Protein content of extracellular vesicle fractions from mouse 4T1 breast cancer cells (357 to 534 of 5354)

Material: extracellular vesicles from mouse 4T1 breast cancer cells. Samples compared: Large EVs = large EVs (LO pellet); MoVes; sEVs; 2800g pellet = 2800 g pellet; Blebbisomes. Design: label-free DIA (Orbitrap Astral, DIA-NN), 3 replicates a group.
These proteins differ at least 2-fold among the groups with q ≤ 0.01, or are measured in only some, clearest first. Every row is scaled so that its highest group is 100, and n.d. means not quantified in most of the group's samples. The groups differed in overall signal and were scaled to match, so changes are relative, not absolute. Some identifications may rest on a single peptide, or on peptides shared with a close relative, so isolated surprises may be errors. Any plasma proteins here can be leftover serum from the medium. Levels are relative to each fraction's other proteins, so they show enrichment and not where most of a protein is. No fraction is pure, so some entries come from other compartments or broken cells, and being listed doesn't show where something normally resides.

| gene | accession | name | Large EVs | MoVes | sEVs | 2800g pellet | Blebbisomes |
| --- | --- | --- | --- | --- | --- | --- | --- |
| Ndufb7 | Q9CR61 | NADH dehydrogenase [ubiquinone] 1 beta subcomplex subunit 7 | 14 | 100 | <1 | 74 | 62 |
| Ociad1 | Q9CRD0 | OCIA domain-containing protein 1 | 15 | 25 | 2 | 85 | 100 |
| Polg2 | Q9QZM2 | DNA polymerase subunit gamma-2 | 6 | 100 | <1 | 24 | 57 |
| Pgap1 | Q3UUQ7 | GPI inositol-deacylase | 25 | 100 | 2 | 84 | 60 |
| Hsd17b12 | O70503 | Very-long-chain 3-oxoacyl-CoA reductase | 36 | 32 | 4 | 100 | 64 |
| Cyp51a1 | Q8K0C4 | Lanosterol 14-alpha demethylase | 13 | 100 | 3 | 27 | 46 |
| Cox20 | Q9D7J4 | Cytochrome c oxidase assembly protein COX20, mitochondrial | 8 | 27 | 1 | 48 | 100 |
| Cyb5r3 | Q9DCN2 | NADH-cytochrome b5 reductase 3 | 33 | 13 | 4 | 100 | 41 |
| Nsdhl | Q9R1J0 | Sterol-4-alpha-carboxylate 3-dehydrogenase, decarboxylating | 19 | 100 | 3 | 46 | 24 |
| Spcs2 | Q9CYN2 | Signal peptidase complex subunit 2 | 29 | 100 | 4 | 88 | 92 |
| Pofut1 | Q91ZW2 | GDP-fucose protein O-fucosyltransferase 1 | 5 | 100 | 2 | 10 | 12 |
| Cd81 | P35762 | CD81 antigen | 4 | 9 | 100 | 3 | 2 |
| Emc3 | Q99KI3 | ER membrane protein complex subunit 3 | 28 | 29 | 3 | 99 | 100 |
| Cct4 | P80315 | T-complex protein 1 subunit delta | 70 | 3 | 76 | 100 | 27 |
| Timm9 | Q9WV98 | Mitochondrial import inner membrane translocase subunit Tim9 | 11 | 23 | 2 | 44 | 100 |
| Tmx3 | Q8BXZ1 | Protein disulfide-isomerase TMX3 | 22 | 100 | 4 | 83 | 51 |
| Adam10 | O35598 | Disintegrin and metalloproteinase domain-containing protein 10 | 3 | 13 | 100 | 4 | 4 |
| Preb | Q9WUQ2 | Guanine nucleotide-exchange factor SEC12 | 35 | 9 | 3 | 100 | 41 |
| Siae | P70665 | Sialate O-acetylesterase | 4 | 100 | 3 | 19 | 4 |
| Gsr | P47791 | Glutathione reductase, mitochondrial | 15 | 100 | 4 | 22 | 9 |
| Arsb | P50429 | Arylsulfatase B | 3 | 100 | 2 | 10 | 8 |
| Grpel1 | Q99LP6 | GrpE protein homolog 1, mitochondrial | 2 | 100 | <1 | 14 | 32 |
| Ruvbl2 | Q9WTM5 | RuvB-like 2 | 58 | 3 | 65 | 100 | 28 |
| Rplp0 | P14869 | Large ribosomal subunit protein uL10 | 59 | 3 | 53 | 100 | 38 |
| Sec11c | Q9D8V7 | Signal peptidase complex catalytic subunit SEC11C | 17 | 100 | 3 | 58 | 60 |
| Asph | Q8BSY0 | Aspartyl/asparaginyl beta-hydroxylase | 19 | 100 | 3 | 54 | 38 |
| Cd82 | P40237 | CD82 antigen | 7 | 26 | 100 | 6 | 3 |
| Cyb5b | Q9CQX2 | Cytochrome b5 type B | 18 | 100 | 2 | 56 | 52 |
| Zmpste24 | Q80W54 | CAAX prenyl protease 1 homolog | 16 | 100 | 3 | 57 | 40 |
| Tmem14c | Q9CQN6 | Transmembrane protein 14C | <1 | 100 | n.d. | 50 | 5 |
| Fn1 | P11276 | Fibronectin | 100 | 12 | 69 | 5 | 4 |
| Pdk3 | Q922H2 | [Pyruvate dehydrogenase (acetyl-transferring)] kinase isozyme 3, mitochondrial | 15 | 43 | 2 | 64 | 100 |
| Ndufaf2 | Q59J78 | NADH dehydrogenase [ubiquinone] 1 alpha subcomplex assembly factor 2 | 5 | 100 | 1 | 12 | 47 |
| Rpl6 | P47911 | Large ribosomal subunit protein eL6 | 66 | 2 | 72 | 100 | 19 |
| Nedd4l | Q8CFI0 | E3 ubiquitin-protein ligase NEDD4-like | 4 | 5 | 100 | 2 | 8 |
| Clpp | O88696 | ATP-dependent Clp protease proteolytic subunit, mitochondrial | 10 | 16 | <1 | 52 | 100 |
| F11r | O88792 | Junctional adhesion molecule A | 4 | 100 | 25 | 7 | 12 |
| Rpl31 | P62900 | Large ribosomal subunit protein eL31 | 44 | <1 | 39 | 100 | 11 |
| Mrps12 | O35680 | Small ribosomal subunit protein uS12m | 8 | 100 | 1 | 20 | 55 |
| Fam3c | Q91VU0 | Protein FAM3C | 4 | 100 | 4 | 18 | 7 |
| Sec11a | Q9R0P6 | Signal peptidase complex catalytic subunit SEC11A | 20 | 100 | 4 | 83 | 61 |
| Rps3a | P97351 | Small ribosomal subunit protein eS1 | 53 | 1 | 59 | 100 | 10 |
| Bcat2 | O35855 | Branched-chain-amino-acid aminotransferase, mitochondrial | 9 | 100 | 1 | 20 | 41 |
| Rps14 | P62264 | Small ribosomal subunit protein uS11 | 41 | 1 | 40 | 100 | 9 |
| Rpl35a | O55142 | Large ribosomal subunit protein eL33 | 60 | 3 | 74 | 100 | 20 |
| Ndufa2 | Q9CQ75 | NADH dehydrogenase [ubiquinone] 1 alpha subcomplex subunit 2 | 7 | 100 | 2 | 30 | 52 |
| Tram1 | Q91V04 | Translocating chain-associated membrane protein 1 | 26 | 54 | 2 | 72 | 100 |
| Has2 | P70312 | Hyaluronan synthase 2 | 11 | 31 | 100 | 2 | 17 |
| Alg10b | Q3UGP8 | Dol-P-Glc:Glc(2)Man(9)GlcNAc(2)-PP-Dol alpha-1,2-glucosyltransferase | 30 | 100 | 2 | 76 | 66 |
| Ak3 | Q9WTP7 | GTP:AMP phosphotransferase AK3, mitochondrial | 10 | 100 | 2 | 25 | 74 |
| Dnajc3 | Q91YW3 | DnaJ homolog subfamily C member 3 | 10 | 100 | 3 | 14 | 23 |
| Pdf | S4R2K0 | Peptide deformylase, mitochondrial | 3 | 100 | 3 | 10 | 40 |
| Rpl35 | Q6ZWV7 | Large ribosomal subunit protein uL29 | 49 | 2 | 91 | 100 | 7 |
| Abcb7 | Q61102 | Iron-sulfur clusters transporter ABCB7, mitochondrial | 16 | 99 | 1 | 100 | 82 |
| Rpl30 | P62889 | Large ribosomal subunit protein eL30 | 46 | 2 | 40 | 100 | 36 |
| Mrpl11 | Q9CQF0 | Large ribosomal subunit protein uL11m | 3 | 96 | n.d. | 8 | 100 |
| Atp1a3 | Q6PIC6 | Sodium/potassium-transporting ATPase subunit alpha-3 | <1 | n.d. | <1 | n.d. | 100 |
| Ccdc47 | Q9D024 | PAT complex subunit CCDC47 | 25 | 18 | 2 | 100 | 66 |
| Naxe | Q8K4Z3 | NAD(P)H-hydrate epimerase | 7 | 100 | 3 | 19 | 16 |
| Isca2 | Q9DCB8 | Iron-sulfur cluster assembly 2 homolog, mitochondrial | 5 | 100 | 1 | 11 | 26 |
| Bmp1 | P98063 | Bone morphogenetic protein 1 | 22 | 17 | 100 | 50 | 4 |
| Plbd2 | Q3TCN2 | Putative phospholipase B-like 2 | 4 | 100 | 3 | 11 | 15 |
| Slc25a20 | Q9Z2Z6 | Mitochondrial carnitine/acylcarnitine carrier protein | 16 | 100 | <1 | 79 | 82 |
| Nup210 | Q9QY81 | Nuclear pore membrane glycoprotein 210 | 4 | 100 | 1 | 11 | 13 |
| Mrpl19 | Q9D338 | Large ribosomal subunit protein bL19m | 2 | 100 | n.d. | 8 | 39 |
| Vars2 | Q3U2A8 | Valine--tRNA ligase, mitochondrial | 18 | 100 | 2 | 64 | 74 |
| Acadsb | Q9DBL1 | Short/branched chain specific acyl-CoA dehydrogenase, mitochondrial | 22 | 25 | 2 | 100 | 86 |
| Cpt2 | P52825 | Carnitine O-palmitoyltransferase 2, mitochondrial | 2 | 100 | n.d. | 4 | 26 |
| Vsig10 | D3YX43 | V-set and immunoglobulin domain-containing protein 10 | 7 | 100 | 3 | 25 | 6 |
| Gcsh | Q91WK5 | Glycine cleavage system H protein, mitochondrial | 1 | 100 | n.d. | 4 | 17 |
| Cdcp1 | Q5U462 | CUB domain-containing protein 1 | 5 | 100 | 44 | 5 | 16 |
| Wwp2 | Q9DBH0 | NEDD4-like E3 ubiquitin-protein ligase WWP2 | 11 | 8 | 100 | 3 | 6 |
| Mtx1 | P47802 | Metaxin-1 | 17 | 2 | 2 | 100 | 15 |
| Ak2 | Q9WTP6 | Adenylate kinase 2, mitochondrial | 16 | 42 | 4 | 18 | 100 |
| Acp5 | Q05117 | Tartrate-resistant acid phosphatase type 5 | 3 | 100 | 3 | 7 | 21 |
| Sptlc1 | O35704 | Serine palmitoyltransferase 1 | 26 | 100 | 5 | 91 | 66 |
| Mrpl41 | Q9CQN7 | Large ribosomal subunit protein mL41 | 4 | 100 | <1 | 19 | 60 |
| Cyb5r1 | Q9DB73 | NADH-cytochrome b5 reductase 1 | 19 | 21 | 2 | 76 | 100 |
| Rars2 | Q3U186 | Probable arginine--tRNA ligase, mitochondrial | 8 | 45 | 2 | 16 | 100 |
| Poglut3 | G5E897 | Protein O-glucosyltransferase 3 | 8 | 100 | 3 | 14 | 21 |
| P4ha1 | Q60715 | Prolyl 4-hydroxylase subunit alpha-1 | 10 | 100 | 6 | 39 | 18 |
| Sec61a2 | Q9JLR1 | Protein transport protein Sec61 subunit alpha isoform 2 | 31 | 21 | 1 | 100 | 49 |
| Hspg2 | Q05793 | Basement membrane-specific heparan sulfate proteoglycan core protein | 46 | 36 | 100 | 7 | 5 |
| Dhcr7 | O88455 | 7-dehydrocholesterol reductase | 36 | 65 | 3 | 100 | 86 |
| Hexb | P20060 | Beta-hexosaminidase subunit beta | 7 | 100 | 4 | 18 | 16 |
| Sdhc | Q9CZB0 | Succinate dehydrogenase cytochrome b560 subunit, mitochondrial | 14 | 100 | <1 | 83 | 51 |
| Ctsd | P18242 | Cathepsin D | 10 | 100 | 4 | 22 | 33 |
| Cbr2 | P08074 | Carbonyl reductase [NADPH] 2 | 40 | 35 | 3 | 61 | 100 |
| Sdf2 | Q9DCT5 | Stromal cell-derived factor 2 | 9 | 100 | 2 | 17 | 27 |
| Echdc2 | Q3TLP5 | Enoyl-CoA hydratase domain-containing protein 2, mitochondrial | 13 | 60 | 1 | 33 | 100 |
| Timm13 | P62075 | Mitochondrial import inner membrane translocase subunit Tim13 | 20 | 35 | 3 | 22 | 100 |
| Pcyox1l | Q8C7K6 | Prenylcysteine oxidase 1-like | 9 | 100 | 4 | 38 | 20 |
| Fdxr | Q61578 | NADPH:adrenodoxin oxidoreductase, mitochondrial | 11 | 100 | 3 | 28 | 41 |
| Lyn | P25911 | Tyrosine-protein kinase Lyn | 15 | 19 | 100 | 4 | 10 |
| Cct7 | P80313 | T-complex protein 1 subunit eta | 59 | 5 | 48 | 100 | 26 |
| Gdpd1 | Q9CRY7 | Lysophospholipase D GDPD1 | 22 | 100 | 4 | 70 | 39 |
| Rpl11 | Q9CXW4 | Large ribosomal subunit protein uL5 | 71 | 3 | 95 | 100 | 23 |
| Vps37c | Q8R105 | Vacuolar protein sorting-associated protein 37C | 3 | 3 | 100 | 2 | 2 |
| Farp1 | F8VPU2 | FERM, ARHGEF and pleckstrin domain-containing protein 1 | 14 | 23 | 100 | 3 | 14 |
| Clpx | Q9JHS4 | ATP-dependent clpX-like chaperone, mitochondrial | 6 | 15 | 1 | 11 | 100 |
| Usp19 | Q3UJD6 | Ubiquitin carboxyl-terminal hydrolase 19 | 1 | 100 | <1 | <1 | <1 |
| Auh | Q9JLZ3 | Methylglutaconyl-CoA hydratase, mitochondrial | 13 | 100 | 1 | 97 | 67 |
| Ctsc | P97821 | Dipeptidyl peptidase 1 | 4 | 100 | 2 | 9 | 11 |
| Mrps21 | P58059 | Small ribosomal subunit protein bS21m | 3 | 100 | n.d. | 12 | 55 |
| Gpaa1 | Q9WTK3 | GPI-anchor transamidase component GPAA1 | 30 | 100 | 4 | 93 | 85 |
| Gm2a | Q60648 | Ganglioside GM2 activator | 5 | 100 | 3 | 11 | 10 |
| Racgap1 | Q9WVM1 | Rac GTPase-activating protein 1 | 14 | 42 | 5 | 16 | 100 |
| Sec61g | P60060 | Protein transport protein Sec61 subunit gamma | 23 | 35 | 1 | 100 | 80 |
| Pxdn | Q3UQ28 | Peroxidasin homolog | 5 | 17 | 100 | 9 | 5 |
| Tspan14 | Q8QZY6 | Tetraspanin-14 | 4 | 10 | 100 | 3 | 4 |
| Acox1 | Q9R0H0 | Peroxisomal acyl-coenzyme A oxidase 1 | 23 | 59 | 3 | 100 | 62 |
| Prom2 | Q3UUY6 | Prominin-2 | 23 | 17 | 100 | 25 | 6 |
| Cct6a | P80317 | T-complex protein 1 subunit zeta | 64 | 3 | 54 | 100 | 25 |
| Mrpl55 | Q9CZ83 | Large ribosomal subunit protein mL55 | 3 | 100 | <1 | 9 | 51 |
| Gns | Q8BFR4 | N-acetylglucosamine-6-sulfatase | 6 | 100 | 4 | 20 | 14 |
| Mmut | P16332 | Methylmalonyl-CoA mutase, mitochondrial | 7 | 100 | <1 | 17 | 69 |
| Mrpl40 | Q9Z2Q5 | Large ribosomal subunit protein mL40 | 3 | 100 | n.d. | 11 | 60 |
| Lars2 | Q8VDC0 | Probable leucine--tRNA ligase, mitochondrial | 13 | 50 | 4 | 26 | 100 |
| Clptm1l | Q8BXA5 | Lipid scramblase CLPTM1L | 9 | 100 | 2 | 37 | 69 |
| Pecr | Q99MZ7 | Peroxisomal trans-2-enoyl-CoA reductase | 32 | 86 | 3 | 100 | 65 |
| Dync1h1 | Q9JHU4 | Cytoplasmic dynein 1 heavy chain 1 | 95 | 7 | 100 | 58 | 68 |
| Mrps35 | Q8BJZ4 | Small ribosomal subunit protein mS35 | 3 | 100 | n.d. | 9 | 66 |
| Spcs1 | Q9D958 | Signal peptidase complex subunit 1 | 24 | 100 | 4 | 97 | 64 |
| Prc1 | Q99K43 | Protein regulator of cytokinesis 1 | 15 | 29 | 2 | 20 | 100 |
| Por | P37040 | NADPH--cytochrome P450 reductase | 42 | 24 | 6 | 100 | 30 |
| Bri3bp | Q8BXV2 | BRI3-binding protein | 28 | 77 | 5 | 78 | 100 |
| Msmo1 | Q9CRA4 | Methylsterol monooxygenase 1 | 29 | 85 | 2 | 100 | 61 |
| Fkbp11 | Q9D1M7 | Peptidyl-prolyl cis-trans isomerase FKBP11 | 21 | 100 | 4 | 80 | 37 |
| Vars1 | Q9Z1Q9 | Valine--tRNA ligase | 83 | 6 | 61 | 100 | 21 |
| Selenoi | Q80TA1 | Ethanolaminephosphotransferase 1 | 24 | 20 | 4 | 100 | 37 |
| Asah1 | Q9WV54 | Acid ceramidase | 11 | 100 | 6 | 27 | 25 |
| Etfdh | Q921G7 | Electron transfer flavoprotein-ubiquinone oxidoreductase, mitochondrial | 11 | 100 | <1 | 51 | 42 |
| Tmem65 | Q4VAE3 | Transmembrane protein 65 | 9 | 93 | <1 | 68 | 100 |
| Dhodh | O35435 | Dihydroorotate dehydrogenase (quinone), mitochondrial | 6 | 100 | <1 | 35 | 51 |
| Kif23 | E9Q5G3 | Kinesin-like protein KIF23 | 13 | 17 | 5 | 16 | 100 |
| Map4k4 | P97820 | Mitogen-activated protein kinase kinase kinase kinase 4 | 8 | 8 | 100 | 3 | 10 |
| Srprb | P47758 | Signal recognition particle receptor subunit beta | 33 | 95 | 5 | 72 | 100 |
| Gcat | O88986 | 2-amino-3-ketobutyrate coenzyme A ligase, mitochondrial | 20 | 29 | 4 | 68 | 100 |
| Rpl5 | P47962 | Large ribosomal subunit protein uL18 | 59 | 4 | 95 | 100 | 19 |
| Pfkl | P12382 | ATP-dependent 6-phosphofructokinase, liver type | 100 | 5 | 58 | 43 | 33 |
| Fermt3 | Q8K1B8 | Fermitin family homolog 3 | 9 | 2 | 100 | 4 | 2 |
| Elovl1 | Q9JLJ5 | Very long chain fatty acid elongase 1 | 12 | 100 | 2 | 26 | 37 |
| Spp2 | Q8K1I3 | Secreted phosphoprotein 24 | 5 | 1 | 100 | 6 | n.d. |
| Rpl3 | P27659 | Large ribosomal subunit protein uL3 | 64 | 3 | 100 | 67 | 14 |
| Vkorc1l1 | Q6TEK5 | Vitamin K epoxide reductase complex subunit 1-like protein 1 | 25 | 55 | 3 | 100 | 72 |
| Fermt1 | P59113 | Fermitin family homolog 1 | 27 | 47 | 100 | 6 | 26 |
| Cp | Q61147 | Ceruloplasmin | 39 | 11 | 100 | 39 | 5 |
| Rps7 | P62082 | Small ribosomal subunit protein eS7 | 49 | <1 | 36 | 100 | 14 |
| Eif3c | Q8R1B4 | Eukaryotic translation initiation factor 3 subunit C | 82 | 6 | 78 | 100 | 44 |
| Lamp1 | P11438 | Lysosome-associated membrane glycoprotein 1 | 5 | 100 | 8 | 15 | 12 |
| Rpl39 | P62892 | Large ribosomal subunit protein eL39 | 45 | 1 | 100 | 99 | 5 |
| Spcs3 | Q6ZWQ7 | Signal peptidase complex subunit 3 | 22 | 100 | 4 | 79 | 63 |
| Xpnpep3 | B7ZMP1 | Xaa-Pro aminopeptidase 3 | 3 | 100 | n.d. | 21 | 23 |
| Nop58 | Q6DFW4 | Nucleolar protein 58 | 52 | 3 | 100 | 40 | 37 |
| Itch | Q8C863 | E3 ubiquitin-protein ligase Itchy | 9 | 9 | 100 | 4 | 7 |
| Hm13 | Q9D8V0 | Signal peptide peptidase | 27 | 100 | 4 | 84 | 88 |
| Psmd3 | P14685 | 26S proteasome non-ATPase regulatory subunit 3 | 47 | 4 | 43 | 100 | 25 |
| Srsf1 | Q6PDM2 | Serine/arginine-rich splicing factor 1 | 28 | 3 | 100 | 48 | 14 |
| Pigk | Q9CXY9 | GPI-anchor transamidase | 23 | 100 | 3 | 79 | 58 |
| Eif3k | Q9DBZ5 | Eukaryotic translation initiation factor 3 subunit K | 45 | 5 | 29 | 100 | 36 |
| Apmap | Q9D7N9 | Adipocyte plasma membrane-associated protein | 23 | 100 | 4 | 91 | 49 |
| Dars1 | Q922B2 | Aspartate--tRNA ligase, cytoplasmic | 100 | 4 | 83 | 75 | 43 |
| Pon3 | Q62087 | Serum paraoxonase/lactonase 3 | 24 | 50 | 4 | 100 | 23 |
| Tmem109 | Q3UBX0 | Voltage-gated monoatomic cation channel TMEM109 | 21 | 100 | 4 | 64 | 54 |
| Tomm70 | Q9CZW5 | Mitochondrial import receptor subunit TOM70 | 51 | 4 | 8 | 100 | 61 |
| Slirp | Q9D8T7 | SRA stem-loop-interacting RNA-binding protein, mitochondrial | 5 | 100 | 2 | 17 | 87 |
| Fhit | O89106 | Bis(5'-adenosyl)-triphosphatase | 10 | 100 | 32 | 12 | 3 |
| Tinagl1 | Q99JR5 | Tubulointerstitial nephritis antigen-like | 29 | 19 | 100 | 6 | 7 |
| Ssr3 | Q9DCF9 | Translocon-associated protein subunit gamma | 31 | n.d. | 1 | 100 | 16 |
| Lpcat3 | Q91V01 | Lysophospholipid acyltransferase 5 | 24 | 68 | 3 | 100 | 47 |
| Pef1 | Q8BFY6 | Peflin | 48 | 5 | 100 | 40 | 6 |
| Mrpl17 | Q9D8P4 | Large ribosomal subunit protein bL17m | 3 | 100 | n.d. | 14 | 69 |
| Mrpl1 | Q99N96 | Large ribosomal subunit protein uL1m | 4 | 100 | 1 | 10 | 55 |
| Ndufs4 | Q9CXZ1 | NADH dehydrogenase [ubiquinone] iron-sulfur protein 4, mitochondrial | 4 | 100 | n.d. | 24 | 40 |
| Wfdc2 | Q9DAU7 | WAP four-disulfide core domain protein 2 | 8 | 100 | 2 | 16 | 10 |
| Rps11 | P62281 | Small ribosomal subunit protein uS17 | 81 | 3 | 93 | 100 | 15 |
| Trnt1 | Q8K1J6 | CCA tRNA nucleotidyltransferase 1, mitochondrial | 13 | 100 | 5 | 23 | 68 |
| Lss | Q8BLN5 | Lanosterol synthase | 16 | 100 | 5 | 37 | 33 |